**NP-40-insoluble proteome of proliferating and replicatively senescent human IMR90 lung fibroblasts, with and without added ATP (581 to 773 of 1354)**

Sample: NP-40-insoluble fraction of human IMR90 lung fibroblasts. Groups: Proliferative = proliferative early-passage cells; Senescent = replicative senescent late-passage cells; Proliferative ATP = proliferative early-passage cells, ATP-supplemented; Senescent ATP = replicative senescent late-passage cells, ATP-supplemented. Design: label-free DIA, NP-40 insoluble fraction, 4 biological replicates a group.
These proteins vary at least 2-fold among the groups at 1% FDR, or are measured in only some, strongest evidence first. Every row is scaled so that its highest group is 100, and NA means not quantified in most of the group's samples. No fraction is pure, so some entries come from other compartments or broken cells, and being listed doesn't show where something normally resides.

- CCDC9B (Coiled-coil domain-containing protein 9B) | Proliferative = 57, Senescent = 100, Proliferative ATP = 39, Senescent ATP = 56
- KIF20B (Kinesin-like protein KIF20B) | Proliferative = 100, Senescent = 45, Proliferative ATP = 83, Senescent ATP = 35
- PRRC2C (Protein PRRC2C) | Proliferative = 100, Senescent = 79, Proliferative ATP = 54, Senescent ATP = 45
- NDUFB3 (NADH dehydrogenase [ubiquinone] 1 beta subcomplex subunit 3) | Proliferative = 60, Senescent = 100, Proliferative ATP = 28, Senescent ATP = 54
- MAP1A (Microtubule-associated protein 1A) | Proliferative = 44, Senescent = 56, Proliferative ATP = 78, Senescent ATP = 100
- CCN2 (CCN family member 2) | Proliferative = 100, Senescent = 52, Proliferative ATP = 69, Senescent ATP = 40
- SKP2 (S-phase kinase-associated protein 2) | Proliferative = 100, Senescent = 53, Proliferative ATP = 92, Senescent ATP = 49
- COTL1 (Coactosin-like protein) | Proliferative = 44, Senescent = 55, Proliferative ATP = 80, Senescent ATP = 100
- MRPL41 (Large ribosomal subunit protein mL41) | Proliferative = 35, Senescent = 60, Proliferative ATP = 100, Senescent ATP = 95
- ERMP1 (Endoplasmic reticulum metallopeptidase 1) | Proliferative = 54, Senescent = 100, Proliferative ATP = 42, Senescent ATP = 74
- MRPL23 (Large ribosomal subunit protein uL23m) | Proliferative = 40, Senescent = 63, Proliferative ATP = 90, Senescent ATP = 100
- TOR1A (Torsin-1A) | Proliferative = 61, Senescent = 100, Proliferative ATP = 37, Senescent ATP = 79
- GPR176 (G-protein coupled receptor 176) | Proliferative = 100, Senescent = 58, Proliferative ATP = 92, Senescent ATP = 49
- DHX15 (ATP-dependent RNA helicase DHX15) | Proliferative = 100, Senescent = 75, Proliferative ATP = 53, Senescent ATP = 40
- RAD51C (DNA repair protein RAD51 homolog 3) | Proliferative = 100, Senescent = 44, Proliferative ATP = 86, Senescent ATP = 43
- MRPL11 (Large ribosomal subunit protein uL11m) | Proliferative = 38, Senescent = 62, Proliferative ATP = 86, Senescent ATP = 100
- TRIM22 (E3 ubiquitin-protein ligase TRIM22) | Proliferative = 52, Senescent = 100, Proliferative ATP = 49, Senescent ATP = 98
- CYBC1 (Cytochrome b-245 chaperone 1) | Proliferative = 66, Senescent = 100, Proliferative ATP = 33, Senescent ATP = 74
- PPTC7 (Protein phosphatase PTC7 homolog) | Proliferative = 38, Senescent = 53, Proliferative ATP = 71, Senescent ATP = 100
- MIF (Macrophage migration inhibitory factor) | Proliferative = 32, Senescent = 61, Proliferative ATP = 100, Senescent ATP = 99
- NDUFB9 (NADH dehydrogenase [ubiquinone] 1 beta subcomplex subunit 9) | Proliferative = 58, Senescent = 100, Proliferative ATP = 26, Senescent ATP = 54
- NDUFB11 (NADH dehydrogenase [ubiquinone] 1 beta subcomplex subunit 11, mitochondrial) | Proliferative = 53, Senescent = 100, Proliferative ATP = 27, Senescent ATP = 51
- RAP2B (Ras-related protein Rap-2b) | Proliferative = 67, Senescent = 100, Proliferative ATP = 40, Senescent ATP = 65
- C1GALT1 (Glycoprotein-N-acetylgalactosamine 3-beta-galactosyltransferase 1) | Proliferative = 60, Senescent = 100, Proliferative ATP = 42, Senescent ATP = 64
- ITGA5 (Integrin alpha-5) | Proliferative = 100, Senescent = 88, Proliferative ATP = 34, Senescent ATP = 39
- GPX4 (Phospholipid hydroperoxide glutathione peroxidase GPX4) | Proliferative = 32, Senescent = 69, Proliferative ATP = 46, Senescent ATP = 100
- PARG (Poly(ADP-ribose) glycohydrolase) | Proliferative = 54, Senescent = 46, Proliferative ATP = 100, Senescent ATP = 88
- ECT2 (Protein ECT2) | Proliferative = 100, Senescent = 43, Proliferative ATP = 91, Senescent ATP = 42
- CAV2 (Caveolin-2) | Proliferative = 53, Senescent = 100, Proliferative ATP = 41, Senescent ATP = 69
- ADPRS (ADP-ribosylhydrolase ARH3) | Proliferative = 38, Senescent = 56, Proliferative ATP = 77, Senescent ATP = 100
- CACNA2D1 (Voltage-dependent calcium channel subunit alpha-2/delta-1) | Proliferative = 63, Senescent = 100, Proliferative ATP = 49, Senescent ATP = 82
- GARS1 (Glycine--tRNA ligase) | Proliferative = 43, Senescent = 63, Proliferative ATP = 92, Senescent ATP = 100
- SORT1 (Sortilin) | Proliferative = 100, Senescent = 69, Proliferative ATP = 63, Senescent ATP = 43
- PREP (Prolyl endopeptidase) | Proliferative = 42, Senescent = 47, Proliferative ATP = 78, Senescent ATP = 100
- TKFC (Triokinase/FMN cyclase) | Proliferative = 36, Senescent = 47, Proliferative ATP = 73, Senescent ATP = 100
- PHF23 (PHD finger protein 23) | Proliferative = 60, Senescent = 40, Proliferative ATP = 100, Senescent ATP = 96
- CHEK1 (Serine/threonine-protein kinase Chk1) | Proliferative = 100, Senescent = 41, Proliferative ATP = 100, Senescent ATP = 41
- SEPHS1 (Selenide, water dikinase 1) | Proliferative = 46, Senescent = 36, Proliferative ATP = 100, Senescent ATP = 79
- ESPL1 (Separin) | Proliferative = 100, Senescent = 45, Proliferative ATP = 91, Senescent ATP = 29
- DCK (Deoxycytidine kinase) | Proliferative = 68, Senescent = 46, Proliferative ATP = 100, Senescent ATP = 69
- LAMC1 (Laminin subunit gamma-1) | Proliferative = 48, Senescent = 100, Proliferative ATP = 37, Senescent ATP = 71
- CTDSPL2 (CTD small phosphatase-like protein 2) | Proliferative = 100, Senescent = 41, Proliferative ATP = 81, Senescent ATP = 39
- SEC11C (Signal peptidase complex catalytic subunit SEC11C) | Proliferative = 68, Senescent = 100, Proliferative ATP = 32, Senescent ATP = 40
- PEX11B (Peroxisomal membrane protein 11B) | Proliferative = 61, Senescent = 100, Proliferative ATP = 32, Senescent ATP = 66
- POFUT1 (GDP-fucose protein O-fucosyltransferase 1) | Proliferative = 45, Senescent = 100, Proliferative ATP = 52, Senescent ATP = 95
- SNX3 (Sorting nexin-3) | Proliferative = 38, Senescent = 53, Proliferative ATP = 77, Senescent ATP = 100
- EEF1G (Elongation factor 1-gamma) | Proliferative = 48, Senescent = 49, Proliferative ATP = 90, Senescent ATP = 100
- SUGP1 (SURP and G-patch domain-containing protein 1) | Proliferative = 100, Senescent = 100, Proliferative ATP = 60, Senescent ATP = 41
- UQCRFS1 (Cytochrome b-c1 complex subunit Rieske, mitochondrial) | Proliferative = 77, Senescent = 100, Proliferative ATP = 23, Senescent ATP = 51
- HSD17B10 (3-hydroxyacyl-CoA dehydrogenase type-2) | Proliferative = 46, Senescent = 100, Proliferative ATP = 42, Senescent ATP = 85
- ORC5 (Origin recognition complex subunit 5) | Proliferative = 100, Senescent = 59, Proliferative ATP = 97, Senescent ATP = 47
- MRPL30 (Large ribosomal subunit protein uL30m) | Proliferative = 36, Senescent = 55, Proliferative ATP = 83, Senescent ATP = 100
- OGFR (Opioid growth factor receptor) | Proliferative = 44, Senescent = 48, Proliferative ATP = 97, Senescent ATP = 100
- ANXA7 (Annexin A7) | Proliferative = 33, Senescent = 49, Proliferative ATP = 87, Senescent ATP = 100
- SCPEP1 (Retinoid-inducible serine carboxypeptidase) | Proliferative = 39, Senescent = 46, Proliferative ATP = 66, Senescent ATP = 100
- TRMT61A (tRNA (adenine(58)-N(1))-methyltransferase catalytic subunit TRMT61A) | Proliferative = 66, Senescent = 41, Proliferative ATP = 100, Senescent ATP = 65
- CRYZ (Quinone oxidoreductase) | Proliferative = 55, Senescent = 100, Proliferative ATP = 46, Senescent ATP = 77
- BCAP31 (B-cell receptor-associated protein 31) | Proliferative = 72, Senescent = 100, Proliferative ATP = 30, Senescent ATP = 55
- TMED5 (Transmembrane emp24 domain-containing protein 5) | Proliferative = 61, Senescent = 100, Proliferative ATP = 31, Senescent ATP = 52
- PFAS (Phosphoribosylformylglycinamidine synthase) | Proliferative = 72, Senescent = 43, Proliferative ATP = 100, Senescent ATP = 68
- SOCS5 (Suppressor of cytokine signaling 5) | Proliferative = 100, Senescent = 44, Proliferative ATP = 98, Senescent ATP = 40
- TXNL4A (Thioredoxin-like protein 4A) | Proliferative = 100, Senescent = 95, Proliferative ATP = 46, Senescent ATP = 32
- HADH (Hydroxyacyl-coenzyme A dehydrogenase, mitochondrial) | Proliferative = 43, Senescent = 89, Proliferative ATP = 61, Senescent ATP = 100
- TBC1D13 (TBC1 domain family member 13) | Proliferative = 43, Senescent = 59, Proliferative ATP = 84, Senescent ATP = 100
- TRAM1 (Translocating chain-associated membrane protein 1) | Proliferative = 71, Senescent = 100, Proliferative ATP = 48, Senescent ATP = 74
- FRG1 (Protein FRG1) | Proliferative = 100, Senescent = 55, Proliferative ATP = 76, Senescent ATP = 45
- BEND3 (BEN domain-containing protein 3) | Proliferative = 100, Senescent = 43, Proliferative ATP = 88, Senescent ATP = 45
- SLC25A13 (Electrogenic aspartate/glutamate antiporter SLC25A13, mitochondrial) | Proliferative = 72, Senescent = 100, Proliferative ATP = 41, Senescent ATP = 58
- ORC6 (Origin recognition complex subunit 6) | Proliferative = 98, Senescent = NA, Proliferative ATP = 100, Senescent ATP = 32
- WDR62 (WD repeat-containing protein 62) | Proliferative = 100, Senescent = 44, Proliferative ATP = 94, Senescent ATP = 52
- RPS20 (Small ribosomal subunit protein uS10) | Proliferative = 95, Senescent = 100, Proliferative ATP = 45, Senescent ATP = 45
- POFUT2 (GDP-fucose protein O-fucosyltransferase 2) | Proliferative = 43, Senescent = 100, Proliferative ATP = 44, Senescent ATP = 79
- PURB (Transcriptional regulator protein Pur-beta) | Proliferative = 74, Senescent = 100, Proliferative ATP = 44, Senescent ATP = 62
- MDC1 (Mediator of DNA damage checkpoint protein 1) | Proliferative = 92, Senescent = 51, Proliferative ATP = 100, Senescent ATP = 46
- HEXA (Beta-hexosaminidase subunit alpha) | Proliferative = 50, Senescent = 100, Proliferative ATP = 41, Senescent ATP = 88
- PAG1 (Phosphoprotein associated with glycosphingolipid-enriched microdomains 1) | Proliferative = 51, Senescent = 100, Proliferative ATP = 36, Senescent ATP = 73
- CRYBG1 (Beta/gamma crystallin domain-containing protein 1) | Proliferative = 48, Senescent = 87, Proliferative ATP = 54, Senescent ATP = 100
- HEMK2 (Methyltransferase HEMK2) | Proliferative = 41, Senescent = 61, Proliferative ATP = 71, Senescent ATP = 100
- SEC61B (Protein transport protein Sec61 subunit beta) | Proliferative = 53, Senescent = 100, Proliferative ATP = 30, Senescent ATP = 33
- TMEM14C (Transmembrane protein 14C) | Proliferative = 58, Senescent = 100, Proliferative ATP = 25, Senescent ATP = 50
- MT-CYB (Cytochrome b) | Proliferative = 70, Senescent = 100, Proliferative ATP = 20, Senescent ATP = 59
- PDCD4 (Programmed cell death protein 4) | Proliferative = 41, Senescent = 81, Proliferative ATP = 51, Senescent ATP = 100
- CTSB (Cathepsin B) | Proliferative = 55, Senescent = 100, Proliferative ATP = 40, Senescent ATP = 81
- ZRANB2 (Zinc finger Ran-binding domain-containing protein 2) | Proliferative = 100, Senescent = 85, Proliferative ATP = 34, Senescent ATP = 38
- MRPL22 (Large ribosomal subunit protein uL22m) | Proliferative = 44, Senescent = 58, Proliferative ATP = 89, Senescent ATP = 100
- NDUFS3 (NADH dehydrogenase [ubiquinone] iron-sulfur protein 3, mitochondrial) | Proliferative = 63, Senescent = 100, Proliferative ATP = 37, Senescent ATP = 60
- EFEMP2 (EGF-containing fibulin-like extracellular matrix protein 2) | Proliferative = 80, Senescent = 100, Proliferative ATP = 41, Senescent ATP = 53
- GTF2I (General transcription factor II-I) | Proliferative = 78, Senescent = 47, Proliferative ATP = 100, Senescent ATP = 73
- SLC25A40 (Mitochondrial glutathione transporter SLC25A40) | Proliferative = 100, Senescent = 74, Proliferative ATP = 17, Senescent ATP = 34
- NDUFA8 (NADH dehydrogenase [ubiquinone] 1 alpha subcomplex subunit 8) | Proliferative = 67, Senescent = 100, Proliferative ATP = 27, Senescent ATP = 65
- PGRMC2 (Membrane-associated progesterone receptor component 2) | Proliferative = 58, Senescent = 100, Proliferative ATP = 27, Senescent ATP = 64
- PIP4K2A (Phosphatidylinositol 5-phosphate 4-kinase type-2 alpha) | Proliferative = 77, Senescent = 100, Proliferative ATP = 46, Senescent ATP = 72
- EBP (3-beta-hydroxysteroid-Delta(8),Delta(7)-isomerase) | Proliferative = 100, Senescent = 86, Proliferative ATP = 27, Senescent ATP = 52
- RAB32 (Ras-related protein Rab-32) | Proliferative = 43, Senescent = 59, Proliferative ATP = 82, Senescent ATP = 100
- MCCC2 (Methylcrotonoyl-CoA carboxylase beta chain, mitochondrial) | Proliferative = 42, Senescent = 55, Proliferative ATP = 72, Senescent ATP = 100
- SPCS2 (Signal peptidase complex subunit 2) | Proliferative = 82, Senescent = 100, Proliferative ATP = 30, Senescent ATP = 51
- MMAA (Methylmalonic aciduria type A protein, mitochondrial) | Proliferative = 53, Senescent = 92, Proliferative ATP = 41, Senescent ATP = 100
- PGM5 (Phosphoglucomutase-like protein 5) | Proliferative = 47, Senescent = 90, Proliferative ATP = 58, Senescent ATP = 100
- NELFA (Negative elongation factor A) | Proliferative = 60, Senescent = 42, Proliferative ATP = 100, Senescent ATP = 69
- ELFN2 (Protein phosphatase 1 regulatory subunit 29) | Proliferative = 38, Senescent = 87, Proliferative ATP = 33, Senescent ATP = 100
- CGAS (Cyclic GMP-AMP synthase) | Proliferative = 100, Senescent = 47, Proliferative ATP = 86, Senescent ATP = 35
- SIRT6 (NAD-dependent protein deacylase sirtuin-6) | Proliferative = 51, Senescent = 38, Proliferative ATP = 100, Senescent ATP = 72
- TMED1 (Transmembrane emp24 domain-containing protein 1) | Proliferative = 99, Senescent = 100, Proliferative ATP = 31, Senescent ATP = 52
- ARHGAP17 (Rho GTPase-activating protein 17) | Proliferative = 48, Senescent = 52, Proliferative ATP = 86, Senescent ATP = 100
- CHCHD6 (MICOS complex subunit MIC25) | Proliferative = 51, Senescent = 100, Proliferative ATP = 43, Senescent ATP = 95
- MMTAG2 (Multiple myeloma tumor-associated protein 2) | Proliferative = 100, Senescent = 66, Proliferative ATP = 56, Senescent ATP = 41
- MCEE (Methylmalonyl-CoA epimerase, mitochondrial) | Proliferative = 43, Senescent = 78, Proliferative ATP = 62, Senescent ATP = 100
- C1QBP (Complement component 1 Q subcomponent-binding protein, mitochondrial) | Proliferative = 54, Senescent = 100, Proliferative ATP = 40, Senescent ATP = 71
- ERGIC3 (Endoplasmic reticulum-Golgi intermediate compartment protein 3) | Proliferative = 93, Senescent = 100, Proliferative ATP = 41, Senescent ATP = 58
- DSCC1 (Sister chromatid cohesion protein DCC1) | Proliferative = 100, Senescent = 51, Proliferative ATP = 95, Senescent ATP = 50
- RAB30 (Ras-related protein Rab-30) | Proliferative = 38, Senescent = 55, Proliferative ATP = 56, Senescent ATP = 100
- STRIP1 (Striatin-interacting protein 1) | Proliferative = 45, Senescent = 49, Proliferative ATP = 90, Senescent ATP = 100
- TGFBI (Transforming growth factor-beta-induced protein ig-h3) | Proliferative = 44, Senescent = 100, Proliferative ATP = 32, Senescent ATP = 80
- COX7A2 (Cytochrome c oxidase subunit 7A2, mitochondrial) | Proliferative = 38, Senescent = 100, Proliferative ATP = 19, Senescent ATP = 41
- MINDY3 (Ubiquitin carboxyl-terminal hydrolase MINDY-3) | Proliferative = 43, Senescent = 35, Proliferative ATP = 88, Senescent ATP = 100
- RFC1 (Replication factor C subunit 1) | Proliferative = 100, Senescent = 49, Proliferative ATP = 94, Senescent ATP = 50
- ZMPSTE24 (CAAX prenyl protease 1 homolog) | Proliferative = 93, Senescent = 100, Proliferative ATP = 29, Senescent ATP = 51
- PAK1 (Serine/threonine-protein kinase PAK 1) | Proliferative = 35, Senescent = 78, Proliferative ATP = 54, Senescent ATP = 100
- MRTO4 (mRNA turnover protein 4 homolog) | Proliferative = 100, Senescent = 79, Proliferative ATP = 63, Senescent ATP = 47
- SPC24 (Kinetochore protein Spc24) | Proliferative = 90, Senescent = 51, Proliferative ATP = 100, Senescent ATP = 47
- CEP120 (Centrosomal protein of 120 kDa) | Proliferative = 89, Senescent = 100, Proliferative ATP = 97, Senescent ATP = 22
- UBA2 (SUMO-activating enzyme subunit 2) | Proliferative = 56, Senescent = 43, Proliferative ATP = 100, Senescent ATP = 90
- HSPB6 (Heat shock protein beta-6) | Proliferative = 35, Senescent = 47, Proliferative ATP = 79, Senescent ATP = 100
- ENDOG (Endonuclease G, mitochondrial) | Proliferative = 39, Senescent = 59, Proliferative ATP = 48, Senescent ATP = 100
- LPIN3 (Phosphatidate phosphatase LPIN3) | Proliferative = 26, Senescent = 65, Proliferative ATP = 33, Senescent ATP = 100
- SLC30A7 (Zinc transporter 7) | Proliferative = 86, Senescent = 100, Proliferative ATP = 46, Senescent ATP = 59
- SEPTIN7 (Septin-7) | Proliferative = 40, Senescent = 58, Proliferative ATP = 89, Senescent ATP = 100
- DPP9 (Dipeptidyl peptidase 9) | Proliferative = 46, Senescent = 58, Proliferative ATP = 76, Senescent ATP = 100
- NANS (N-acetylneuraminate-9-phosphate synthase) | Proliferative = 48, Senescent = 45, Proliferative ATP = 83, Senescent ATP = 100
- ETS1 (Protein C-ets-1) | Proliferative = 78, Senescent = NA, Proliferative ATP = 100, Senescent ATP = 28
- SP2 (Transcription factor Sp2) | Proliferative = 82, Senescent = 37, Proliferative ATP = 100, Senescent ATP = 52
- PBK (Lymphokine-activated killer T-cell-originated protein kinase) | Proliferative = 67, Senescent = 34, Proliferative ATP = 100, Senescent ATP = 48
- TAGLN2 (Transgelin-2) | Proliferative = 48, Senescent = 48, Proliferative ATP = 100, Senescent ATP = 97
- MMAB (Corrinoid adenosyltransferase MMAB) | Proliferative = 37, Senescent = 83, Proliferative ATP = 82, Senescent ATP = 100
- FBN1 (Fibrillin-1) | Proliferative = 45, Senescent = 100, Proliferative ATP = 25, Senescent ATP = 73
- LUC7L (Putative RNA-binding protein Luc7-like 1) | Proliferative = 77, Senescent = 43, Proliferative ATP = 100, Senescent ATP = 51
- NPM1 (Nucleophosmin) | Proliferative = 100, Senescent = 96, Proliferative ATP = 44, Senescent ATP = 38
- PPP4R2 (Serine/threonine-protein phosphatase 4 regulatory subunit 2) | Proliferative = 34, Senescent = 29, Proliferative ATP = 100, Senescent ATP = 88
- ECHS1 (Enoyl-CoA hydratase, mitochondrial) | Proliferative = 45, Senescent = 68, Proliferative ATP = 61, Senescent ATP = 100
- IFIT2 (Interferon-induced protein with tetratricopeptide repeats 2) | Proliferative = 44, Senescent = 100, Proliferative ATP = 36, Senescent ATP = 79
- UHRF2 (E3 ubiquitin-protein ligase UHRF2) | Proliferative = 57, Senescent = 42, Proliferative ATP = 100, Senescent ATP = 71
- DTL (Denticleless protein homolog) | Proliferative = 96, Senescent = 45, Proliferative ATP = 100, Senescent ATP = 42
- S100A11 (Protein S100-A11) | Proliferative = 35, Senescent = 100, Proliferative ATP = 75, Senescent ATP = 98
- GOLM2 (Protein GOLM2) | Proliferative = 80, Senescent = 100, Proliferative ATP = 37, Senescent ATP = 46
- PLD1 (Phospholipase D1) | Proliferative = 83, Senescent = 100, Proliferative ATP = 47, Senescent ATP = 70
- RBM3 (RNA-binding protein 3) | Proliferative = 100, Senescent = 80, Proliferative ATP = 40, Senescent ATP = 30
- SCRN1 (Secernin-1) | Proliferative = 45, Senescent = 60, Proliferative ATP = 74, Senescent ATP = 100
- CSNK2B (Casein kinase II subunit beta) | Proliferative = 81, Senescent = 100, Proliferative ATP = 42, Senescent ATP = 46
- QSOX1 (Sulfhydryl oxidase 1) | Proliferative = 70, Senescent = 100, Proliferative ATP = 48, Senescent ATP = 68
- SGF29 (SAGA-associated factor 29) | Proliferative = 100, Senescent = 79, Proliferative ATP = 43, Senescent ATP = 41
- NDUFB5 (NADH dehydrogenase [ubiquinone] 1 beta subcomplex subunit 5, mitochondrial) | Proliferative = 62, Senescent = 100, Proliferative ATP = 24, Senescent ATP = 67
- FBXL8 (F-box/LRR-repeat protein 8) | Proliferative = 50, Senescent = 100, Proliferative ATP = 49, Senescent ATP = 86
- PRDM8 (PR domain zinc finger protein 8) | Proliferative = 85, Senescent = 46, Proliferative ATP = 100, Senescent ATP = 53
- BTN3A3 (Butyrophilin subfamily 3 member A3) | Proliferative = NA, Senescent = 44, Proliferative ATP = 27, Senescent ATP = 100
- SAAL1 (Protein SAAL1) | Proliferative = 96, Senescent = 50, Proliferative ATP = 100, Senescent ATP = 57
- DAD1 (Dolichyl-diphosphooligosaccharide--protein glycosyltransferase subunit DAD1) | Proliferative = 65, Senescent = 100, Proliferative ATP = 34, Senescent ATP = 46
- DSTN (Destrin) | Proliferative = 47, Senescent = 60, Proliferative ATP = 75, Senescent ATP = 100
- FOXP1 (Forkhead box protein P1) | Proliferative = 86, Senescent = 45, Proliferative ATP = 100, Senescent ATP = 52
- CLMP (CXADR-like membrane protein) | Proliferative = 74, Senescent = 100, Proliferative ATP = 40, Senescent ATP = 56
- SBNO1 (Protein strawberry notch homolog 1) | Proliferative = 49, Senescent = 41, Proliferative ATP = 100, Senescent ATP = 76
- KIF18A (Kinesin-like protein KIF18A) | Proliferative = 100, Senescent = 47, Proliferative ATP = 74, Senescent ATP = 30
- TPI1 (Triosephosphate isomerase) | Proliferative = 50, Senescent = 100, Proliferative ATP = 50, Senescent ATP = 84
- CASP4 (Caspase-4) | Proliferative = 45, Senescent = 52, Proliferative ATP = 71, Senescent ATP = 100
- CCDC8 (Coiled-coil domain containing 8) | Proliferative = 100, Senescent = 54, Proliferative ATP = 98, Senescent ATP = 49
- TM9SF4 (Transmembrane 9 superfamily member 4) | Proliferative = 79, Senescent = 100, Proliferative ATP = 40, Senescent ATP = 60
- TRA2A (Transformer-2 protein homolog alpha) | Proliferative = 100, Senescent = 90, Proliferative ATP = 65, Senescent ATP = 48
- PDGFRA (Platelet-derived growth factor receptor alpha) | Proliferative = 100, Senescent = 53, Proliferative ATP = 94, Senescent ATP = 50
- VWA5A (von Willebrand factor A domain-containing protein 5A) | Proliferative = 32, Senescent = 41, Proliferative ATP = 58, Senescent ATP = 100
- BRD8 (Bromodomain-containing protein 8) | Proliferative = 100, Senescent = 29, Proliferative ATP = 37, Senescent ATP = 22
- IRS2 (Insulin receptor substrate 2) | Proliferative = 26, Senescent = 55, Proliferative ATP = 64, Senescent ATP = 100
- LRP1 (Prolow-density lipoprotein receptor-related protein 1) | Proliferative = 76, Senescent = 100, Proliferative ATP = 48, Senescent ATP = 63
- ORC1 (Origin recognition complex subunit 1) | Proliferative = 100, Senescent = 49, Proliferative ATP = 91, Senescent ATP = 43
- OPLAH (5-oxoprolinase) | Proliferative = 40, Senescent = 65, Proliferative ATP = 39, Senescent ATP = 100
- MAP4 (Microtubule-associated protein) | Proliferative = 48, Senescent = 61, Proliferative ATP = 82, Senescent ATP = 100
- PAFAH1B2 (Platelet-activating factor acetylhydrolase IB subunit alpha2) | Proliferative = 44, Senescent = 76, Proliferative ATP = 52, Senescent ATP = 100
- EXOSC8 (Exosome complex component RRP43) | Proliferative = 71, Senescent = 49, Proliferative ATP = 100, Senescent ATP = 62
- CLCN7 (H(+)/Cl(-) exchange transporter 7) | Proliferative = 62, Senescent = 100, Proliferative ATP = 36, Senescent ATP = 65
- ZNF146 (Zinc finger protein OZF) | Proliferative = 87, Senescent = 41, Proliferative ATP = 100, Senescent ATP = 37
- S100A16 (Protein S100-A16) | Proliferative = 45, Senescent = 100, Proliferative ATP = 28, Senescent ATP = 33
- ARHGEF6 (Rho guanine nucleotide exchange factor 6) | Proliferative = 43, Senescent = 100, Proliferative ATP = 50, Senescent ATP = 89
- BRD2 (Bromodomain-containing protein 2) | Proliferative = 48, Senescent = 38, Proliferative ATP = 100, Senescent ATP = 73
- MRPS18A (Large ribosomal subunit protein mL66) | Proliferative = 37, Senescent = 59, Proliferative ATP = 82, Senescent ATP = 100
- LAMP1 (Lysosome-associated membrane glycoprotein 1) | Proliferative = 61, Senescent = 100, Proliferative ATP = 24, Senescent ATP = 45
- OXA1L (Mitochondrial inner membrane protein OXA1L) | Proliferative = 80, Senescent = 100, Proliferative ATP = 43, Senescent ATP = 58
- CDK11B (Cyclin-dependent kinase 11B) | Proliferative = 100, Senescent = 74, Proliferative ATP = 47, Senescent ATP = 39
- CYB5R1 (NADH-cytochrome b5 reductase 1) | Proliferative = 45, Senescent = 71, Proliferative ATP = 68, Senescent ATP = 100
- MCAM (Cell surface glycoprotein MUC18) | Proliferative = 100, Senescent = 67, Proliferative ATP = 35, Senescent ATP = 29
- MASTL (Serine/threonine-protein kinase greatwall) | Proliferative = 88, Senescent = 34, Proliferative ATP = 100, Senescent ATP = 31
- MICU2 (Calcium uptake protein 2, mitochondrial) | Proliferative = 62, Senescent = 100, Proliferative ATP = 44, Senescent ATP = 56
- REPIN1 (DNA-binding protein REPIN1) | Proliferative = 58, Senescent = 40, Proliferative ATP = 100, Senescent ATP = 66
- GRPEL1 (GrpE protein homolog 1, mitochondrial) | Proliferative = 43, Senescent = 100, Proliferative ATP = 46, Senescent ATP = 94
- EMC8 (ER membrane protein complex subunit 8) | Proliferative = 77, Senescent = 100, Proliferative ATP = 39, Senescent ATP = 49
- BUB3 (Mitotic checkpoint protein BUB3) | Proliferative = 74, Senescent = 49, Proliferative ATP = 100, Senescent ATP = 77